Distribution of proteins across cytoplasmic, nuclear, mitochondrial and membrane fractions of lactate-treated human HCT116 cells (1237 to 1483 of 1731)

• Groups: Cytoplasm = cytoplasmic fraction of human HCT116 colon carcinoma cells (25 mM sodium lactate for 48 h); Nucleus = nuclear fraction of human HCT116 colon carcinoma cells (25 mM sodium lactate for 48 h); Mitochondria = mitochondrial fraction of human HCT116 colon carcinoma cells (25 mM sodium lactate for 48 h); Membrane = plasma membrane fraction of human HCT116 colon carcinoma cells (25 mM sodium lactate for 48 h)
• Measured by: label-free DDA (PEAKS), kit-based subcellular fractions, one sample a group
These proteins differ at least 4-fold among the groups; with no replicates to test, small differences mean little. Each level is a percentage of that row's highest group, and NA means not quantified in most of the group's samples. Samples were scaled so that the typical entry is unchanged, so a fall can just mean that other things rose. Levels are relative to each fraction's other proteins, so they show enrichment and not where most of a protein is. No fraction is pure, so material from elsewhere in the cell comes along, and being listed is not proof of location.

STX7: Cytoplasm = 9, Nucleus = NA, Mitochondria = 37, Membrane = 100; DCTPP1: Cytoplasm = 100, Nucleus = NA, Mitochondria = NA, Membrane = 18; GFPT1: Cytoplasm = 100, Nucleus = NA, Mitochondria = 17, Membrane = 25; PSMD8: Cytoplasm = 100, Nucleus = 3, Mitochondria = 41, Membrane = 8; NAA15: Cytoplasm = 100, Nucleus = 2, Mitochondria = 13, Membrane = 28; MRPS34: Cytoplasm = 36, Nucleus = 12, Mitochondria = 100, Membrane = 32; MSMO1: Cytoplasm = NA, Nucleus = 5, Mitochondria = 100, Membrane = 42; SIN3A: Cytoplasm = 10, Nucleus = 100, Mitochondria = NA, Membrane = <1; BRI3BP: Cytoplasm = NA, Nucleus = 100, Mitochondria = 6, Membrane = 26; ATL3: Cytoplasm = 1, Nucleus = NA, Mitochondria = 95, Membrane = 100; NSUN2: Cytoplasm = 100, Nucleus = 5, Mitochondria = <1, Membrane = 8; SMS: Cytoplasm = 100, Nucleus = NA, Mitochondria = 9, Membrane = 13; MTA2: Cytoplasm = 57, Nucleus = 100, Mitochondria = 4, Membrane = 5; SPINT2: Cytoplasm = NA, Nucleus = 2, Mitochondria = 100, Membrane = 57; FAM120A: Cytoplasm = 23, Nucleus = 100, Mitochondria = <1, Membrane = 85; DNMT1: Cytoplasm = 7, Nucleus = 100, Mitochondria = 4, Membrane = NA; PPP1R10: Cytoplasm = 7, Nucleus = 100, Mitochondria = 7, Membrane = 4; RAB35: Cytoplasm = <1, Nucleus = 18, Mitochondria = 84, Membrane = 100; HUWE1: Cytoplasm = 100, Nucleus = 3, Mitochondria = 4, Membrane = 17; WDR5: Cytoplasm = 9, Nucleus = 100, Mitochondria = 8, Membrane = 2; PPP1CA: Cytoplasm = 34, Nucleus = 64, Mitochondria = 22, Membrane = 100; ARPC2: Cytoplasm = 37, Nucleus = 17, Mitochondria = 22, Membrane = 100; HMGN3: Cytoplasm = NA, Nucleus = 100, Mitochondria = <1, Membrane = <1; PMPCA: Cytoplasm = 100, Nucleus = 6, Mitochondria = 55, Membrane = 5; CUTA: Cytoplasm = 100, Nucleus = NA, Mitochondria = NA, Membrane = 21; RAB6A: Cytoplasm = 2, Nucleus = 2, Mitochondria = 100, Membrane = 64; FAM169A: Cytoplasm = 4, Nucleus = 100, Mitochondria = NA, Membrane = NA; PYGB: Cytoplasm = 100, Nucleus = NA, Mitochondria = 1, Membrane = 4; BLMH: Cytoplasm = 100, Nucleus = NA, Mitochondria = 2, Membrane = 88.
PSAT1: Cytoplasm = 100, Nucleus = NA, Mitochondria = NA, Membrane = 11; DHX37: Cytoplasm = 2, Nucleus = 100, Mitochondria = 30, Membrane = 1; PDHX: Cytoplasm = 21, Nucleus = 3, Mitochondria = 100, Membrane = 12; GTF3C4: Cytoplasm = 15, Nucleus = 100, Mitochondria = <1, Membrane = 4; PICALM: Cytoplasm = 13, Nucleus = 26, Mitochondria = 22, Membrane = 100; EIF3M: Cytoplasm = 100, Nucleus = 3, Mitochondria = 24, Membrane = 59; ACO2: Cytoplasm = 100, Nucleus = <1, Mitochondria = 17, Membrane = 7; CHDH: Cytoplasm = NA, Nucleus = NA, Mitochondria = 100, Membrane = <1; WARS1: Cytoplasm = 100, Nucleus = NA, Mitochondria = <1, Membrane = 14; IDH3A: Cytoplasm = 83, Nucleus = 3, Mitochondria = 100, Membrane = 54; POP1: Cytoplasm = 35, Nucleus = 100, Mitochondria = <1, Membrane = 4; HMGCS1: Cytoplasm = 100, Nucleus = NA, Mitochondria = 4, Membrane = 16; GRPEL1: Cytoplasm = 100, Nucleus = 4, Mitochondria = 27, Membrane = 49; RBP1: Cytoplasm = 100, Nucleus = NA, Mitochondria = 10, Membrane = 14; EHMT2: Cytoplasm = 7, Nucleus = 100, Mitochondria = NA, Membrane = NA; SEC63: Cytoplasm = NA, Nucleus = 34, Mitochondria = 100, Membrane = 22; ACOT7: Cytoplasm = 100, Nucleus = NA, Mitochondria = 17, Membrane = 40; CTSA: Cytoplasm = 17, Nucleus = NA, Mitochondria = <1, Membrane = 100; EIF2AK2: Cytoplasm = 14, Nucleus = 100, Mitochondria = 16, Membrane = 12; IPO7: Cytoplasm = 100, Nucleus = 8, Mitochondria = 44, Membrane = 71; ENAH: Cytoplasm = 18, Nucleus = <1, Mitochondria = 5, Membrane = 100; FLOT1: Cytoplasm = NA, Nucleus = NA, Mitochondria = 19, Membrane = 100; PPIH: Cytoplasm = 64, Nucleus = 100, Mitochondria = <1, Membrane = 5; ALDH9A1: Cytoplasm = 100, Nucleus = NA, Mitochondria = NA, Membrane = 12; PCMT1: Cytoplasm = 100, Nucleus = NA, Mitochondria = 15, Membrane = 38; LAP3: Cytoplasm = 100, Nucleus = NA, Mitochondria = 9, Membrane = 30; SARS1: Cytoplasm = 100, Nucleus = 1, Mitochondria = 2, Membrane = 9; UBXN4: Cytoplasm = 2, Nucleus = 84, Mitochondria = 100, Membrane = 46; COPE: Cytoplasm = 83, Nucleus = 6, Mitochondria = 24, Membrane = 100.
MRPS22: Cytoplasm = 38, Nucleus = 5, Mitochondria = 100, Membrane = 18; MSH6: Cytoplasm = 11, Nucleus = 100, Mitochondria = NA, Membrane = <1; CRKL: Cytoplasm = 100, Nucleus = NA, Mitochondria = 2, Membrane = 18; EIF4H: Cytoplasm = 100, Nucleus = 8, Mitochondria = 59, Membrane = 88; PSMD12: Cytoplasm = 100, Nucleus = 10, Mitochondria = 29, Membrane = 47; TUBB6: Cytoplasm = 97, Nucleus = 15, Mitochondria = 100, Membrane = 53; ARL8A: Cytoplasm = 21, Nucleus = 17, Mitochondria = 100, Membrane = 17; LAD1: Cytoplasm = 4, Nucleus = 7, Mitochondria = 3, Membrane = 100; SUPT6H: Cytoplasm = 21, Nucleus = 100, Mitochondria = NA, Membrane = NA; NSFL1C: Cytoplasm = 100, Nucleus = NA, Mitochondria = NA, Membrane = 21; HEXIM1: Cytoplasm = 100, Nucleus = 5, Mitochondria = NA, Membrane = 3; ELOC: Cytoplasm = 100, Nucleus = 22, Mitochondria = 30, Membrane = 46; SDF4: Cytoplasm = 19, Nucleus = NA, Mitochondria = 49, Membrane = 100; SRSF4: Cytoplasm = 6, Nucleus = 100, Mitochondria = NA, Membrane = NA; RBM19: Cytoplasm = <1, Nucleus = 100, Mitochondria = NA, Membrane = NA; CREB1: Cytoplasm = NA, Nucleus = 100, Mitochondria = 3, Membrane = NA; TIMM10B: Cytoplasm = NA, Nucleus = NA, Mitochondria = 100, Membrane = <1; GALE: Cytoplasm = 100, Nucleus = NA, Mitochondria = 3, Membrane = 9; AKR7A2: Cytoplasm = 100, Nucleus = NA, Mitochondria = NA, Membrane = 9; GSS: Cytoplasm = 100, Nucleus = NA, Mitochondria = NA, Membrane = 23; STK39: Cytoplasm = 73, Nucleus = 3, Mitochondria = 56, Membrane = 100; RAB5B: Cytoplasm = NA, Nucleus = 8, Mitochondria = 100, Membrane = 20; NUCB2: Cytoplasm = 22, Nucleus = NA, Mitochondria = 6, Membrane = 100; LAMA5: Cytoplasm = NA, Nucleus = 12, Mitochondria = 100, Membrane = <1; MCAT: Cytoplasm = 7, Nucleus = 100, Mitochondria = 86, Membrane = 5; PREP: Cytoplasm = 100, Nucleus = <1, Mitochondria = 4, Membrane = 28; USP14: Cytoplasm = 100, Nucleus = <1, Mitochondria = 11, Membrane = 29; SDHC: Cytoplasm = NA, Nucleus = NA, Mitochondria = 100, Membrane = 4; EXOSC8: Cytoplasm = 14, Nucleus = 100, Mitochondria = NA, Membrane = 2.
ATP6V1G1: Cytoplasm = 25, Nucleus = 8, Mitochondria = 4, Membrane = 100; CTSC: Cytoplasm = 67, Nucleus = NA, Mitochondria = 8, Membrane = 100; BAIAP2L1: Cytoplasm = 2, Nucleus = 23, Mitochondria = <1, Membrane = 100; LRBA: Cytoplasm = 100, Nucleus = <1, Mitochondria = 25, Membrane = 58; USP10: Cytoplasm = 100, Nucleus = 3, Mitochondria = 5, Membrane = 49; BZW1: Cytoplasm = 100, Nucleus = 11, Mitochondria = 64, Membrane = 80; DPP3: Cytoplasm = 100, Nucleus = NA, Mitochondria = NA, Membrane = 3; EDC4: Cytoplasm = 100, Nucleus = 2, Mitochondria = 8, Membrane = 50; MAPRE1: Cytoplasm = 100, Nucleus = 3, Mitochondria = 51, Membrane = 47; PPP1CC: Cytoplasm = 15, Nucleus = 100, Mitochondria = 12, Membrane = 33; SCFD1: Cytoplasm = 13, Nucleus = 30, Mitochondria = 74, Membrane = 100; DHX16: Cytoplasm = 8, Nucleus = 100, Mitochondria = NA, Membrane = NA; PGLS: Cytoplasm = 100, Nucleus = NA, Mitochondria = NA, Membrane = 22; ECI1: Cytoplasm = 100, Nucleus = NA, Mitochondria = 6, Membrane = 30; APP: Cytoplasm = 4, Nucleus = NA, Mitochondria = 100, Membrane = 66; WDR55: Cytoplasm = 10, Nucleus = 100, Mitochondria = NA, Membrane = NA; PALLD: Cytoplasm = 26, Nucleus = 4, Mitochondria = 78, Membrane = 100; DIS3: Cytoplasm = 100, Nucleus = 12, Mitochondria = NA, Membrane = 17; EIF4E: Cytoplasm = 100, Nucleus = 2, Mitochondria = 46, Membrane = 79; INTS1: Cytoplasm = 6, Nucleus = 100, Mitochondria = NA, Membrane = NA; KIF4A: Cytoplasm = NA, Nucleus = 5, Mitochondria = 100, Membrane = NA; RHOF: Cytoplasm = NA, Nucleus = 12, Mitochondria = 100, Membrane = 34; SRI: Cytoplasm = 39, Nucleus = NA, Mitochondria = 6, Membrane = 100; CMPK1: Cytoplasm = 100, Nucleus = NA, Mitochondria = 8, Membrane = 6; HPRT1: Cytoplasm = 100, Nucleus = NA, Mitochondria = NA, Membrane = 18; KRAS: Cytoplasm = 14, Nucleus = 36, Mitochondria = 100, Membrane = 13; MELTF: Cytoplasm = NA, Nucleus = NA, Mitochondria = 2, Membrane = 100; ARF4: Cytoplasm = 16, Nucleus = 11, Mitochondria = 100, Membrane = 68; PLS1: Cytoplasm = 30, Nucleus = <1, Mitochondria = 9, Membrane = 100.
PSME3: Cytoplasm = 100, Nucleus = 2, Mitochondria = NA, Membrane = 42; KIF2A: Cytoplasm = 3, Nucleus = 100, Mitochondria = 9, Membrane = 4; BOLA2: Cytoplasm = 100, Nucleus = NA, Mitochondria = 12, Membrane = 22; ABCC4: Cytoplasm = NA, Nucleus = NA, Mitochondria = 6, Membrane = 100; IDE: Cytoplasm = 100, Nucleus = 9, Mitochondria = NA, Membrane = 12; PPIL1: Cytoplasm = 16, Nucleus = 100, Mitochondria = 1, Membrane = 1; TMPO: Cytoplasm = 5, Nucleus = 100, Mitochondria = 68, Membrane = 95; NUP58: Cytoplasm = NA, Nucleus = 100, Mitochondria = 11, Membrane = NA; NANS: Cytoplasm = 100, Nucleus = NA, Mitochondria = NA, Membrane = 4; DUT: Cytoplasm = 100, Nucleus = NA, Mitochondria = NA, Membrane = 8; SEPTIN10: Cytoplasm = 2, Nucleus = NA, Mitochondria = 8, Membrane = 100; GLO1: Cytoplasm = 100, Nucleus = NA, Mitochondria = 12, Membrane = 95; TIMM44: Cytoplasm = 17, Nucleus = 86, Mitochondria = 100, Membrane = 51; NUP50: Cytoplasm = 80, Nucleus = 100, Mitochondria = NA, Membrane = 2; NUCKS1: Cytoplasm = 18, Nucleus = 100, Mitochondria = NA, Membrane = 2; PPIE: Cytoplasm = 7, Nucleus = 100, Mitochondria = NA, Membrane = 2; FDXR: Cytoplasm = 85, Nucleus = 100, Mitochondria = 22, Membrane = 14; CNBP: Cytoplasm = 100, Nucleus = 2, Mitochondria = NA, Membrane = 45; SNIP1: Cytoplasm = 3, Nucleus = 100, Mitochondria = NA, Membrane = NA; OTUB1: Cytoplasm = 100, Nucleus = NA, Mitochondria = 22, Membrane = 58; POU2F1: Cytoplasm = NA, Nucleus = 100, Mitochondria = 2, Membrane = NA; DPY30: Cytoplasm = 59, Nucleus = 100, Mitochondria = NA, Membrane = 23; UNG: Cytoplasm = NA, Nucleus = 100, Mitochondria = 14, Membrane = NA; KIAA2013: Cytoplasm = NA, Nucleus = 78, Mitochondria = 100, Membrane = 23; UBE2K: Cytoplasm = 100, Nucleus = NA, Mitochondria = 9, Membrane = 51; RAB8A: Cytoplasm = 6, Nucleus = 17, Mitochondria = 100, Membrane = 47; EXOSC7: Cytoplasm = 24, Nucleus = 100, Mitochondria = <1, Membrane = 5; BRD4: Cytoplasm = NA, Nucleus = 100, Mitochondria = 16, Membrane = NA; H2BC26: Cytoplasm = 12, Nucleus = NA, Mitochondria = NA, Membrane = 100.
H2BC11: Cytoplasm = 12, Nucleus = NA, Mitochondria = NA, Membrane = 100; H2BC17: Cytoplasm = 12, Nucleus = NA, Mitochondria = NA, Membrane = 100; H2BC3: Cytoplasm = 12, Nucleus = NA, Mitochondria = NA, Membrane = 100; H2BC21: Cytoplasm = 12, Nucleus = NA, Mitochondria = NA, Membrane = 100; ACTR2: Cytoplasm = 85, Nucleus = 24, Mitochondria = 43, Membrane = 100; SAE1: Cytoplasm = 100, Nucleus = 65, Mitochondria = NA, Membrane = 7; SUCLG2: Cytoplasm = 100, Nucleus = NA, Mitochondria = 6, Membrane = 6; AP3D1: Cytoplasm = 52, Nucleus = 100, Mitochondria = 9, Membrane = 82; CRK: Cytoplasm = 100, Nucleus = NA, Mitochondria = NA, Membrane = 18; PSMD5: Cytoplasm = 100, Nucleus = <1, Mitochondria = 9, Membrane = 33; TWNK: Cytoplasm = NA, Nucleus = 3, Mitochondria = 100, Membrane = <1; DNPH1: Cytoplasm = 100, Nucleus = NA, Mitochondria = 4, Membrane = 23; CCDC90B: Cytoplasm = NA, Nucleus = NA, Mitochondria = 100, Membrane = <1; RPS29: Cytoplasm = 100, Nucleus = 21, Mitochondria = 11, Membrane = 55; PPID: Cytoplasm = 100, Nucleus = NA, Mitochondria = 4, Membrane = 20; SUGT1: Cytoplasm = 100, Nucleus = <1, Mitochondria = 10, Membrane = 75; CASK: Cytoplasm = 2, Nucleus = 1, Mitochondria = 29, Membrane = 100; ACO1: Cytoplasm = 100, Nucleus = NA, Mitochondria = 5, Membrane = 16; PMPCB: Cytoplasm = 97, Nucleus = 2, Mitochondria = 100, Membrane = 35; TRRAP: Cytoplasm = <1, Nucleus = 100, Mitochondria = NA, Membrane = <1; BCL2L1: Cytoplasm = NA, Nucleus = NA, Mitochondria = 100, Membrane = 13; TAMM41: Cytoplasm = NA, Nucleus = 11, Mitochondria = 100, Membrane = <1; UPF1: Cytoplasm = 100, Nucleus = 18, Mitochondria = 22, Membrane = 68; ASAH1: Cytoplasm = 23, Nucleus = NA, Mitochondria = 16, Membrane = 100; MPST: Cytoplasm = 100, Nucleus = NA, Mitochondria = 9, Membrane = 16; RFC1: Cytoplasm = 20, Nucleus = 100, Mitochondria = 11, Membrane = 30; MRPS12: Cytoplasm = 11, Nucleus = 3, Mitochondria = 100, Membrane = 4; DDX31: Cytoplasm = 5, Nucleus = 100, Mitochondria = NA, Membrane = <1; PPWD1: Cytoplasm = 4, Nucleus = 100, Mitochondria = NA, Membrane = NA.
QSOX2: Cytoplasm = NA, Nucleus = NA, Mitochondria = 100, Membrane = 16; DDX49: Cytoplasm = 1, Nucleus = 100, Mitochondria = 2, Membrane = NA; PSMB4: Cytoplasm = 100, Nucleus = 2, Mitochondria = NA, Membrane = 76; SF3B5: Cytoplasm = 26, Nucleus = 100, Mitochondria = 32, Membrane = 8; TIMM13: Cytoplasm = 27, Nucleus = 69, Mitochondria = 100, Membrane = 5; STAG2: Cytoplasm = 4, Nucleus = 100, Mitochondria = NA, Membrane = 3; THOP1: Cytoplasm = 100, Nucleus = NA, Mitochondria = NA, Membrane = 4; LAMC1: Cytoplasm = 3, Nucleus = 31, Mitochondria = 100, Membrane = 47; PDCD4: Cytoplasm = 100, Nucleus = 4, Mitochondria = 8, Membrane = 19; RFC2: Cytoplasm = 41, Nucleus = 100, Mitochondria = 15, Membrane = 37; AFDN: Cytoplasm = 8, Nucleus = 2, Mitochondria = NA, Membrane = 100; AIMP2: Cytoplasm = 100, Nucleus = 11, Mitochondria = 34, Membrane = 36; DPP7: Cytoplasm = 100, Nucleus = NA, Mitochondria = 2, Membrane = 89; NEDD8: Cytoplasm = 100, Nucleus = 7, Mitochondria = 10, Membrane = 28; ZC3HAV1: Cytoplasm = 20, Nucleus = 100, Mitochondria = 7, Membrane = 34; EPHB2: Cytoplasm = 1, Nucleus = NA, Mitochondria = 3, Membrane = 100; RBPJ: Cytoplasm = NA, Nucleus = 100, Mitochondria = <1, Membrane = NA; ELAC2: Cytoplasm = 100, Nucleus = 7, Mitochondria = 31, Membrane = 9; POLR2I: Cytoplasm = 9, Nucleus = 100, Mitochondria = NA, Membrane = 7; PDLIM7: Cytoplasm = 20, Nucleus = 11, Mitochondria = 16, Membrane = 100; DCTN2: Cytoplasm = 100, Nucleus = NA, Mitochondria = 8, Membrane = 51; EXOSC5: Cytoplasm = 20, Nucleus = 100, Mitochondria = NA, Membrane = 6; SHTN1: Cytoplasm = 100, Nucleus = NA, Mitochondria = 3, Membrane = 32; PHPT1: Cytoplasm = 100, Nucleus = NA, Mitochondria = NA, Membrane = 7; LSM7: Cytoplasm = 64, Nucleus = 100, Mitochondria = NA, Membrane = 15; CAPZA2: Cytoplasm = 100, Nucleus = 3, Mitochondria = 10, Membrane = 56; PFKM: Cytoplasm = 100, Nucleus = 4, Mitochondria = 31, Membrane = 48; ADK: Cytoplasm = 100, Nucleus = NA, Mitochondria = NA, Membrane = 3; THOC3: Cytoplasm = 11, Nucleus = 100, Mitochondria = NA, Membrane = NA.
CFL2: Cytoplasm = 20, Nucleus = NA, Mitochondria = NA, Membrane = 100; CYRIB: Cytoplasm = 79, Nucleus = NA, Mitochondria = 16, Membrane = 100; PEX14: Cytoplasm = NA, Nucleus = 13, Mitochondria = 46, Membrane = 100; CPNE1: Cytoplasm = 100, Nucleus = <1, Mitochondria = 8, Membrane = 50; NDUFAF4: Cytoplasm = NA, Nucleus = NA, Mitochondria = 100, Membrane = 4; MRPS2: Cytoplasm = 16, Nucleus = 8, Mitochondria = 100, Membrane = 11; DNAJC9: Cytoplasm = 12, Nucleus = 100, Mitochondria = 3, Membrane = 11; NMT1: Cytoplasm = 68, Nucleus = 100, Mitochondria = 10, Membrane = 53; EXOSC4: Cytoplasm = 30, Nucleus = 100, Mitochondria = <1, Membrane = 8; GRB2: Cytoplasm = 100, Nucleus = NA, Mitochondria = 1, Membrane = 96; GTPBP10: Cytoplasm = 6, Nucleus = 12, Mitochondria = 100, Membrane = <1; ACP1: Cytoplasm = 100, Nucleus = NA, Mitochondria = 9, Membrane = 22; PARN: Cytoplasm = 24, Nucleus = 100, Mitochondria = NA, Membrane = NA; GTF3C2: Cytoplasm = 6, Nucleus = 100, Mitochondria = NA, Membrane = NA; ADSS2: Cytoplasm = 100, Nucleus = NA, Mitochondria = NA, Membrane = 10; UBE2D3: Cytoplasm = 100, Nucleus = 7, Mitochondria = 99, Membrane = 59; ADAM9: Cytoplasm = NA, Nucleus = 34, Mitochondria = 19, Membrane = 100; SCPEP1: Cytoplasm = 10, Nucleus = NA, Mitochondria = <1, Membrane = 100; CTR9: Cytoplasm = 68, Nucleus = 100, Mitochondria = <1, Membrane = NA; MBNL1: Cytoplasm = 16, Nucleus = 100, Mitochondria = 5, Membrane = 43; RFC5: Cytoplasm = 23, Nucleus = 100, Mitochondria = 15, Membrane = 32; LLPH: Cytoplasm = 15, Nucleus = 100, Mitochondria = 8, Membrane = 25; CARS1: Cytoplasm = 100, Nucleus = NA, Mitochondria = NA, Membrane = <1; ACSL1: Cytoplasm = 7, Nucleus = NA, Mitochondria = 100, Membrane = 5; SERPINB6: Cytoplasm = 100, Nucleus = NA, Mitochondria = NA, Membrane = 11; UCHL5: Cytoplasm = 100, Nucleus = 11, Mitochondria = 24, Membrane = 26; HDHD5: Cytoplasm = 76, Nucleus = 10, Mitochondria = 100, Membrane = 8; GNPDA1: Cytoplasm = 100, Nucleus = NA, Mitochondria = NA, Membrane = 16; ATP6V1E1: Cytoplasm = 7, Nucleus = 4, Mitochondria = 9, Membrane = 100.
SUMO1: Cytoplasm = 100, Nucleus = NA, Mitochondria = NA, Membrane = 24; PPP3R1: Cytoplasm = 16, Nucleus = NA, Mitochondria = NA, Membrane = 100; GATAD2B: Cytoplasm = 2, Nucleus = 100, Mitochondria = 2, Membrane = 1; EPB41: Cytoplasm = 2, Nucleus = 44, Mitochondria = 3, Membrane = 100; SH3BGRL3: Cytoplasm = 100, Nucleus = 5, Mitochondria = NA, Membrane = 70; RPRD1A: Cytoplasm = 7, Nucleus = 100, Mitochondria = NA, Membrane = 1; LSM3: Cytoplasm = 66, Nucleus = 100, Mitochondria = NA, Membrane = 17; CDV3: Cytoplasm = 100, Nucleus = 1, Mitochondria = NA, Membrane = 36; UBA6: Cytoplasm = 100, Nucleus = NA, Mitochondria = 2, Membrane = 16; CTBP2: Cytoplasm = 100, Nucleus = 13, Mitochondria = NA, Membrane = 1; LSG1: Cytoplasm = 5, Nucleus = 23, Mitochondria = 100, Membrane = 91; LYPLA2: Cytoplasm = 96, Nucleus = 3, Mitochondria = 79, Membrane = 100; DDB2: Cytoplasm = 27, Nucleus = 100, Mitochondria = NA, Membrane = 2; HARS1: Cytoplasm = 100, Nucleus = 11, Mitochondria = 1, Membrane = 29; ATP6V1C1: Cytoplasm = 10, Nucleus = 4, Mitochondria = 8, Membrane = 100.